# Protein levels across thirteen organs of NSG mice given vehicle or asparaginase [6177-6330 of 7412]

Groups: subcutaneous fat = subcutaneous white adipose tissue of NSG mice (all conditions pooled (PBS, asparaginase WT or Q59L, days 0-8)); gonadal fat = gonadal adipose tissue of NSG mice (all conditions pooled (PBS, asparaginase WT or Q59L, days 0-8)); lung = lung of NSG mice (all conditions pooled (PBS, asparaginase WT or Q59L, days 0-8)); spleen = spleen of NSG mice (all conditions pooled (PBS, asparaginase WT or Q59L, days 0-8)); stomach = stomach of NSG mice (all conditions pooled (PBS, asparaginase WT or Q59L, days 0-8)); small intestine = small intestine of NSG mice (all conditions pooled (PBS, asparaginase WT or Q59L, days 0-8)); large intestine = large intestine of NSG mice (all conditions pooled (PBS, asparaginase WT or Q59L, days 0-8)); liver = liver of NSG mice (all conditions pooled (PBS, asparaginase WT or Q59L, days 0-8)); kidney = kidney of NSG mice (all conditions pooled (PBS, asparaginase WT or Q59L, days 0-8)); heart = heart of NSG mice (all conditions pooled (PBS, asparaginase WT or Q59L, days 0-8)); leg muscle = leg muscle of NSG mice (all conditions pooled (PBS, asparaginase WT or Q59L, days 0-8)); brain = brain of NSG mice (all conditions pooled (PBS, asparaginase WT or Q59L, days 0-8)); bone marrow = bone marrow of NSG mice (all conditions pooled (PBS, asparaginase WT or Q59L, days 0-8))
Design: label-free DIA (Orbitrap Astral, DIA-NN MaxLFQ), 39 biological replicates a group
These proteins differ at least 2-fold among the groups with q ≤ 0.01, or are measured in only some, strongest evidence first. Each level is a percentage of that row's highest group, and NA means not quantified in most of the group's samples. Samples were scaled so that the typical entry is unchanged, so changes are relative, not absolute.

| Gene name | Protein id | subcutaneous fat | gonadal fat | lung | spleen | stomach | small intestine | large intestine | liver | kidney | heart | leg muscle | brain | bone marrow |
| --- | --- | --- | --- | --- | --- | --- | --- | --- | --- | --- | --- | --- | --- | --- |
| Sphk2 | Q9JIA7 | 48 | 55 | 63 | 65 | 73 | 100 | 84 | 80 | 75 | 58 | 60 | 100 | 73 |
| Zfyve16 | Q80U44 | 55 | 56 | 36 | 83 | 52 | 70 | 45 | 66 | 100 | NA | NA | 47 | 69 |
| Sf1 | Q64213 | 52 | 50 | 60 | 56 | 48 | 93 | 79 | 75 | 100 | 56 | 62 | 59 | 79 |
| Usp16 | Q99LG0 | 48 | 45 | 55 | 60 | 52 | 78 | 57 | 100 | 66 | NA | NA | NA | 60 |
| Aatf | Q9JKX4 | 50 | 49 | 38 | 44 | 45 | 59 | 50 | 100 | 73 | NA | NA | 37 | 53 |
| Ncoa2 | Q61026 | 46 | 44 | 60 | 63 | 50 | 97 | 51 | 93 | 100 | NA | NA | 58 | 67 |
| Sugt1 | Q9CX34 | 49 | 49 | 49 | 57 | 48 | 51 | 58 | 52 | 55 | 56 | 100 | 91 | 58 |
| Mvb12b | Q6KAU4 | NA | NA | 43 | 36 | 29 | NA | NA | NA | NA | NA | NA | 100 | 39 |
| Uvrag | Q8K245 | 65 | 57 | 74 | 99 | 57 | NA | 43 | NA | NA | NA | NA | 100 | 86 |
| Cdc37 | Q61081 | 51 | 48 | 76 | 96 | 83 | 90 | 85 | 52 | 75 | 60 | 67 | 100 | 88 |
| Slc30a5 | Q8R4H9 | 43 | 41 | 49 | 45 | 58 | 100 | 48 | 39 | 57 | NA | NA | 40 | 46 |
| Gng11 | P61953 | 100 | 93 | 90 | NA | 87 | NA | 82 | NA | NA | NA | NA | 34 | NA |
| Tsg101 | Q61187 | 59 | 62 | 71 | 49 | 66 | 48 | 56 | 71 | 53 | 60 | 59 | 100 | 50 |
| Babam2 | Q8K3W0 | 100 | 67 | 90 | 85 | 63 | NA | 52 | NA | 63 | 28 | NA | 72 | 81 |
| B3gat3 | P58158 | 67 | 75 | 55 | 44 | 60 | NA | 56 | 65 | 40 | NA | NA | 100 | 45 |
| Th | P24529 | 63 | 37 | NA | 99 | NA | 56 | 71 | NA | 31 | 72 | NA | 100 | NA |
| Cog3 | Q8CI04 | 48 | 51 | 75 | 72 | 91 | 73 | 100 | 54 | 56 | NA | NA | 52 | 73 |
| Get4 | Q9D1H7 | 68 | 83 | 74 | 87 | 65 | 98 | 48 | 50 | 55 | 49 | NA | 100 | 93 |
| Hpn | O35453 | NA | NA | NA | NA | NA | NA | NA | 100 | 28 | NA | NA | NA | NA |
| Tbce | Q8CIV8 | 58 | 67 | 61 | 80 | 53 | NA | 45 | 48 | 38 | NA | 72 | 100 | 82 |
| Stx5 | Q8K1E0 | 50 | 53 | 86 | 63 | 90 | 100 | 92 | 86 | 48 | NA | NA | 53 | 68 |
| Insr | P15208 | 88 | 90 | 70 | 44 | 55 | 73 | 73 | 100 | 73 | 95 | 57 | 70 | 46 |
| Eif4ebp2 | P70445 | 66 | 45 | 36 | NA | 50 | 55 | 47 | 84 | 60 | 46 | NA | 100 | NA |
| Arhgef15 | Q5FWH6 | 45 | 43 | 64 | NA | 29 | 100 | NA | 44 | 68 | 48 | NA | NA | NA |
| Tmem201 | A2A8U2 | NA | 37 | 100 | 57 | 33 | NA | NA | NA | NA | NA | NA | 48 | NA |
| Rabep2 | Q91WG2 | 95 | 84 | 63 | 53 | 67 | 75 | 76 | 74 | 100 | 75 | 51 | 48 | 51 |
| Hspa4 | Q61316 | 57 | 63 | 50 | 49 | 53 | 50 | 67 | 51 | 57 | 97 | 66 | 100 | 48 |
| Limk2 | O54785 | NA | 42 | 100 | 47 | 71 | 75 | 97 | NA | NA | NA | NA | 34 | 56 |
| Ddx42 | Q810A7 | 52 | 54 | 66 | 93 | 67 | 80 | 63 | 79 | 60 | 48 | 49 | 71 | 100 |
| Cryzl1 | Q921W4 | 100 | 91 | 58 | 65 | 59 | 96 | 73 | 65 | 85 | 48 | 54 | 99 | 66 |
| Cul7 | Q8VE73 | 83 | 60 | 84 | 96 | 56 | NA | 31 | NA | NA | NA | NA | 100 | 66 |
| Ints4 | Q8CIM8 | 46 | 41 | 67 | 100 | 62 | 66 | 51 | 56 | 51 | NA | NA | 53 | 100 |
| Casp8 | O89110 | 71 | 69 | 81 | 87 | 48 | 100 | 95 | 53 | 54 | NA | NA | NA | 85 |
| Fsd2 | Q8BZ52 | NA | NA | NA | NA | NA | NA | NA | NA | NA | 48 | 100 | NA | NA |
| Gtf2f1 | Q3THK3 | 100 | 77 | 65 | 82 | 48 | 60 | 84 | 99 | 50 | 89 | NA | 50 | 89 |
| A1cf | Q5YD48 | NA | NA | NA | NA | 86 | 34 | 38 | 100 | 46 | NA | NA | NA | NA |
| Tfip11 | Q9ERA6 | 98 | 61 | 88 | 100 | 67 | 98 | 67 | 91 | 54 | NA | NA | 48 | 93 |
| Elac2 | Q80Y81 | 78 | 75 | 48 | 100 | 89 | 90 | 98 | 83 | 72 | 83 | 69 | 60 | 93 |
| P4ha2 | Q60716 | 76 | 55 | 100 | NA | 77 | NA | 41 | NA | 41 | 92 | NA | NA | NA |
| Ubash3b | Q8BGG7 | NA | NA | 48 | 100 | NA | NA | NA | NA | NA | NA | NA | 87 | 89 |
| Kifbp | Q6ZPU9 | 42 | 43 | 45 | 48 | 44 | 58 | 40 | NA | 40 | NA | NA | 100 | 41 |
| Naa50 | Q6PGB6 | 53 | 50 | 50 | 78 | 80 | 90 | 75 | 70 | 56 | 50 | 100 | 48 | 99 |
| Psmc3 | O88685 | 66 | 68 | 49 | 65 | 48 | 68 | 65 | 84 | 73 | 81 | 100 | 55 | 67 |
| Atg4b | Q8BGE6 | 45 | 46 | 59 | 82 | 39 | 73 | 52 | 61 | 76 | NA | NA | 81 | 100 |
| Mcrs1 | Q99L90 | NA | NA | 56 | 76 | 49 | NA | 43 | NA | NA | NA | NA | 31 | 100 |
| Hdac4 | Q6NZM9 | 56 | 41 | 53 | 31 | 47 | 74 | 56 | 69 | 57 | NA | NA | 100 | 34 |
| Odr4 | Q4PJX1 | 70 | 72 | 65 | 41 | 100 | 84 | 58 | 83 | 90 | 40 | 88 | 67 | 46 |
| Sec23ip | Q6NZC7 | 69 | 82 | 94 | 91 | 100 | 53 | 98 | 55 | 77 | 48 | 54 | 64 | 89 |
| Maip1 | Q8BHE8 | 45 | 45 | NA | NA | 52 | NA | 36 | 62 | 59 | 100 | 48 | 63 | 63 |
| Homer2 | Q9QWW1 | NA | NA | NA | NA | 49 | NA | 34 | 59 | NA | 100 | NA | 91 | NA |
| Cstf2t | Q8C7E9 | 56 | 47 | 60 | 67 | 45 | 100 | 67 | 84 | 81 | 72 | NA | 90 | 82 |
| Uba6 | Q8C7R4 | 65 | 66 | 78 | 100 | 82 | 77 | 66 | 49 | 51 | 52 | 51 | 91 | 91 |
| Nop53 | Q8BK35 | NA | NA | 37 | 70 | 39 | 85 | 48 | 100 | NA | NA | NA | NA | 74 |
| Ppm1l | Q8BHN0 | 53 | 42 | 52 | 65 | 93 | NA | 41 | 47 | NA | NA | NA | 100 | NA |
| Alas1 | Q8VC19 | 40 | 55 | 29 | NA | 27 | NA | 45 | 44 | 52 | 100 | NA | NA | NA |
| Sfswap | Q3USH5 | NA | 42 | 47 | 100 | 46 | 82 | 50 | 77 | 60 | NA | NA | 48 | 75 |
| Nosip | Q9D6T0 | 52 | 47 | 47 | 98 | 70 | 100 | 78 | 47 | 58 | NA | NA | 72 | 96 |
| Skic2 | Q6NZR5 | 67 | 70 | 100 | 94 | 96 | 76 | 85 | 72 | 74 | 47 | 51 | 77 | 90 |
| Cct5 | P80316 | 59 | 66 | 66 | 86 | 68 | 65 | 61 | 66 | 58 | 49 | 56 | 98 | 100 |
| Ythdc2 | B2RR83 | 43 | 40 | 51 | 93 | 62 | NA | 45 | 58 | 52 | 50 | NA | 67 | 100 |
| Rgs18 | Q99PG4 | NA | NA | 40 | 83 | NA | NA | NA | NA | NA | NA | NA | NA | 100 |
| Mnat1 | P51949 | 54 | 66 | 53 | 50 | 42 | 56 | 44 | 100 | 58 | NA | NA | 41 | 40 |
| Riox1 | Q9JJF3 | 44 | NA | 75 | 81 | 58 | 100 | 60 | NA | 31 | NA | NA | 69 | 79 |
| Cetn3 | O35648 | 74 | 54 | 85 | NA | 66 | 66 | 70 | 100 | 80 | 65 | NA | 45 | NA |
| Bacc1 | Q9DCT6 | 72 | 61 | 73 | 73 | 61 | 71 | 79 | 100 | 83 | 48 | NA | 49 | 75 |
| Snrpf | P62307 | 49 | 43 | NA | 67 | 59 | 79 | 78 | 73 | 100 | NA | NA | 81 | 74 |
| Abcf3 | Q8K268 | 77 | 85 | 54 | 82 | 60 | 57 | 49 | 96 | 56 | 80 | 100 | 90 | 88 |
| Tpsb2 | P21845 | 100 | 38 | NA | 43 | 43 | NA | NA | NA | NA | NA | 68 | NA | NA |
| Cdh6 | P97326 | NA | NA | NA | NA | 39 | NA | 28 | NA | NA | NA | NA | 100 | NA |
| Sh3gl3 | Q62421 | 49 | 57 | NA | 89 | NA | NA | 53 | NA | NA | NA | NA | 49 | 100 |
| Trim33 | Q99PP7 | 48 | 43 | 57 | 86 | 48 | 85 | 56 | 52 | 57 | NA | NA | 50 | 100 |
| Traf3 | Q60803 | NA | NA | 29 | NA | NA | NA | NA | NA | NA | NA | NA | 100 | NA |
| Fgfr3 | Q61851 | NA | 39 | 37 | NA | NA | NA | NA | NA | NA | NA | NA | 100 | NA |
| Ugt2b34 | Q8K154 | NA | NA | NA | NA | 53 | 49 | 74 | 100 | NA | NA | NA | NA | NA |
| Hdac2 | P70288 | 63 | 56 | 71 | 98 | 71 | 75 | 78 | 50 | 53 | 49 | 52 | 82 | 100 |
| Man2c1 | Q91W89 | 95 | 100 | 63 | 65 | 61 | 50 | 55 | 49 | 61 | 85 | 57 | 75 | 52 |
| Cyp2u1 | Q9CX98 | 37 | 31 | NA | NA | NA | 59 | NA | 100 | NA | NA | NA | NA | NA |
| Rab11fip3 | Q8CHD8 | NA | 61 | 32 | NA | NA | 30 | NA | NA | 100 | 61 | NA | 34 | NA |
| Gmpr2 | Q99L27 | 65 | 64 | 66 | 100 | 62 | NA | 88 | 56 | 49 | 82 | NA | 95 | 82 |
| Kri1 | Q8VDQ9 | NA | 44 | 48 | NA | 37 | 88 | 60 | 100 | 69 | NA | NA | 36 | NA |
| Pex7 | P97865 | 100 | 82 | NA | NA | 40 | NA | 37 | 99 | 70 | NA | NA | 92 | NA |
| Fhip2a | Q8CDM8 | 54 | 53 | 77 | 83 | 73 | 84 | 53 | 78 | 45 | NA | NA | 100 | 91 |
| Prrc2c | Q3TLH4 | 54 | 57 | 71 | 50 | 55 | 100 | 75 | 83 | 84 | 64 | 61 | 84 | 49 |
| Rbm8a | Q9CWZ3 | 52 | 59 | 69 | 77 | 49 | 61 | 100 | 100 | 93 | 67 | 50 | 58 | 97 |
| Chaf1b | Q9D0N7 | NA | NA | NA | 81 | NA | 71 | 43 | NA | NA | NA | NA | NA | 100 |
| Atxn2l | Q7TQH0 | 53 | 55 | 49 | 72 | 51 | 100 | 67 | 89 | 72 | 56 | 63 | 76 | 70 |
| Snw1 | Q9CSN1 | 53 | 53 | 61 | 70 | 57 | 100 | 76 | 90 | 76 | 49 | 54 | 65 | 71 |
| Glcci1 | Q8K3I9 | 50 | 43 | 32 | 30 | 43 | NA | 63 | NA | 39 | NA | NA | 100 | 22 |
| Retreg2 | Q6NS82 | NA | 27 | NA | NA | NA | NA | NA | NA | NA | NA | NA | 100 | 35 |
| Psma1 | Q9R1P4 | 81 | 100 | 75 | 61 | 49 | 71 | 77 | 77 | 66 | 95 | 79 | 70 | 64 |
| Stfa2 | P35174 | NA | NA | 22 | 41 | NA | NA | NA | NA | NA | NA | NA | NA | 100 |
| Mtcl1 | Q3UHU5 | NA | NA | 100 | NA | 31 | NA | 33 | NA | NA | NA | NA | 77 | NA |
| Rb1cc1 | Q9ESK9 | 57 | 61 | 66 | 63 | 50 | NA | 36 | NA | 46 | NA | NA | 100 | 53 |
| Alg10b | Q3UGP8 | 77 | 68 | 100 | 54 | 82 | NA | 62 | 79 | NA | NA | NA | 89 | 47 |
| Ccdc47 | Q9D024 | 77 | 87 | 73 | 67 | 83 | 59 | 87 | 100 | 78 | 45 | 61 | 65 | 77 |
| Brd4 | Q9ESU6 | 56 | 50 | 86 | 97 | 66 | 100 | 84 | 97 | 86 | 51 | NA | 57 | 86 |
| Rngtt | O55236 | 52 | 48 | 61 | 94 | 73 | 62 | 65 | 52 | 58 | NA | NA | 57 | 100 |
| Eya3 | P97480 | NA | NA | NA | 72 | 50 | 78 | 35 | NA | NA | NA | NA | NA | 100 |
| Penk | P22005 | NA | NA | NA | NA | NA | NA | 25 | NA | NA | NA | NA | 100 | NA |
| Dgka | O88673 | NA | NA | 62 | NA | 72 | 100 | 72 | NA | NA | NA | NA | NA | 45 |
| Rtcb | Q99LF4 | 50 | 57 | 50 | 76 | 68 | 100 | 97 | 61 | 72 | 61 | 51 | 85 | 71 |
| Rusf1 | Q91W34 | 75 | 75 | 81 | 80 | 100 | 34 | 83 | 57 | NA | NA | NA | 92 | 68 |
| Nup188 | Q6ZQH8 | 51 | 52 | 79 | 91 | 74 | 97 | 66 | 63 | 57 | NA | NA | 47 | 100 |
| Npnt | Q91V88 | NA | NA | 100 | 32 | 25 | NA | NA | NA | NA | NA | NA | NA | NA |
| Naa35 | Q6PHQ8 | 50 | 54 | 83 | 99 | 87 | NA | 63 | 63 | 58 | 50 | NA | 100 | 82 |
| Gcnt1 | Q09324 | NA | NA | NA | NA | NA | NA | 49 | NA | 100 | NA | NA | NA | NA |
| Ankrd2 | Q9WV06 | NA | NA | NA | NA | NA | NA | NA | NA | NA | NA | 100 | NA | 26 |
| Usp32 | F8VPZ3 | NA | NA | 41 | 59 | 75 | 48 | 36 | NA | 36 | NA | NA | 100 | 54 |
| Dph1 | Q5NCQ5 | NA | 100 | NA | 36 | 52 | NA | 37 | NA | NA | NA | NA | 52 | 40 |
| Tubgcp3 | P58854 | 62 | 50 | 77 | 88 | 53 | 50 | 62 | NA | NA | NA | NA | 90 | 100 |
| Nol7 | Q9D7Z3 | NA | NA | NA | NA | NA | 43 | NA | 100 | NA | NA | NA | NA | NA |
| Ccdc117 | Q6PB51 | NA | NA | 43 | 45 | 51 | 67 | 58 | 100 | 82 | NA | NA | 35 | 50 |
| Atxn3 | Q9CVD2 | 71 | 84 | 75 | 100 | 77 | NA | 76 | 61 | 64 | 51 | NA | 50 | 79 |
| Ankhd1 | E9PUR0 | 61 | 55 | 81 | 100 | 82 | 89 | 71 | 88 | 76 | 54 | NA | 50 | 99 |
| Ephb2 | P54763 | 45 | 43 | NA | NA | 35 | NA | 67 | NA | NA | NA | NA | 100 | NA |
| Maea | Q4VC33 | 60 | 59 | 51 | 84 | 72 | 76 | 46 | 66 | 40 | 57 | 97 | 94 | 100 |
| Lama1 | P19137 | NA | NA | 46 | NA | 68 | NA | 35 | NA | 59 | NA | NA | 100 | NA |
| Nap1l5 | Q9JJF0 | 61 | NA | NA | NA | NA | NA | 44 | NA | NA | NA | NA | 100 | NA |
| Llph | Q9D945 | NA | NA | 44 | 75 | NA | 100 | 43 | 47 | 36 | NA | NA | NA | 59 |
| Rrp8 | Q9DB85 | NA | 41 | 64 | 100 | 66 | NA | 62 | 73 | NA | NA | NA | NA | 95 |
| Arhgef18 | Q6P9R4 | 44 | 41 | 100 | 44 | 57 | 49 | 47 | 43 | 46 | NA | NA | 56 | 60 |
| Alg8 | Q6P8H8 | NA | NA | 59 | 48 | 100 | NA | 74 | 79 | NA | NA | NA | 46 | NA |
| Cc2d1a | Q8K1A6 | 51 | 53 | 62 | 60 | 66 | 61 | 69 | 54 | 45 | 55 | 84 | 100 | 60 |
| Hectd4 | E9Q2E4 | 37 | 44 | 45 | 81 | 37 | NA | 39 | 75 | NA | NA | NA | 100 | 84 |
| Atg13 | Q91YI1 | 67 | 54 | 44 | 47 | 41 | 81 | 45 | 72 | NA | 80 | NA | 100 | 46 |
| Mcat | Q8R3F5 | 59 | 91 | NA | 50 | 54 | NA | 46 | 96 | 54 | 100 | NA | 81 | 64 |
| Helz2 | E9QAM5 | NA | 31 | 58 | 57 | 68 | 100 | 62 | 97 | NA | NA | NA | NA | 69 |
| Lbp | Q61805 | 79 | 55 | 100 | 36 | NA | NA | NA | 50 | NA | NA | NA | NA | 81 |
| Pcif1 | P59114 | 50 | 49 | 100 | 95 | 58 | 50 | 69 | NA | 63 | NA | NA | 83 | 98 |
| Sestd1 | Q80UK0 | 41 | 42 | 100 | NA | 48 | NA | 46 | NA | 58 | NA | NA | 81 | NA |
| Fnbp4 | Q6ZQ03 | 54 | 45 | 56 | 89 | 54 | 100 | 83 | 70 | 77 | 54 | NA | 49 | 83 |
| Thoc7 | Q7TMY4 | 62 | 56 | 50 | 70 | 81 | NA | 100 | NA | NA | NA | NA | 35 | 78 |
| Ddx49 | Q4FZF3 | 52 | 66 | 71 | 74 | 61 | 98 | 60 | 100 | 62 | NA | NA | 37 | 85 |
| Apbb1 | Q9QXJ1 | NA | NA | 48 | NA | NA | NA | NA | NA | NA | NA | NA | 100 | NA |
| Rundc1 | Q0VDN7 | NA | NA | NA | NA | 100 | NA | 86 | NA | NA | NA | NA | 36 | NA |
| Etv6 | P97360 | NA | NA | NA | 74 | 44 | 92 | 50 | NA | 76 | NA | NA | NA | 100 |
| Ccnl1 | Q52KE7 | NA | 87 | 98 | 52 | 63 | 91 | 92 | 100 | NA | NA | NA | 32 | 74 |
| Shroom3 | Q9QXN0 | NA | NA | 100 | 45 | 80 | 83 | 80 | NA | 52 | 52 | NA | NA | NA |
| Nectin3 | Q9JLB9 | NA | NA | 60 | NA | 35 | 72 | 58 | 58 | 100 | NA | NA | 49 | NA |
| Ap4e1 | Q80V94 | 54 | 67 | 65 | 95 | 54 | 66 | 41 | NA | 44 | NA | NA | 59 | 100 |
| Golga7 | Q91W53 | 60 | 54 | 100 | 63 | 83 | 48 | 63 | 97 | 47 | NA | NA | 70 | 54 |
| Gcc1 | Q9D4H2 | 47 | 48 | 39 | 48 | 66 | 45 | 71 | 100 | 54 | 45 | NA | 44 | 55 |
| Svep1 | A2AVA0 | 67 | 59 | 100 | 50 | 43 | NA | 37 | NA | NA | NA | NA | NA | NA |
| Srpk1 | O70551 | NA | 44 | 44 | 83 | 61 | 82 | 60 | 44 | 65 | NA | NA | 50 | 100 |
| Natd1 | Q9DBW3 | 75 | 77 | 75 | 75 | NA | NA | NA | NA | NA | NA | NA | 31 | 100 |
| Nelfa | Q8BG30 | 57 | 41 | 70 | 97 | 62 | NA | 81 | 76 | NA | NA | NA | 66 | 100 |
| Tp53bp1 | P70399 | 61 | 54 | 52 | 44 | 61 | 100 | 71 | 56 | 63 | 56 | 55 | 88 | 47 |
| Kank1 | E9Q238 | 71 | 100 | 50 | 47 | 100 | NA | 65 | 100 | 92 | NA | NA | 47 | NA |
| Cog6 | Q8R3I3 | 76 | 82 | 59 | 67 | 80 | 47 | 100 | 74 | 59 | 71 | NA | 50 | 78 |
| Itgb5 | O70309 | 76 | 85 | 100 | 97 | 72 | NA | 45 | NA | 55 | NA | NA | 42 | 51 |
| Arid2 | E9Q7E2 | 57 | 49 | 64 | 90 | 51 | 59 | 63 | 57 | 52 | NA | NA | 39 | 100 |
| Map3k11 | Q80XI6 | NA | 42 | 77 | 55 | 20 | NA | NA | 100 | NA | NA | NA | NA | NA |
| Rem1 | O35929 | 47 | 56 | 63 | 100 | 65 | NA | 56 | NA | 43 | NA | NA | NA | NA |
| Kif2c | Q922S8 | NA | NA | NA | 89 | 35 | 50 | 31 | NA | NA | NA | NA | NA | 100 |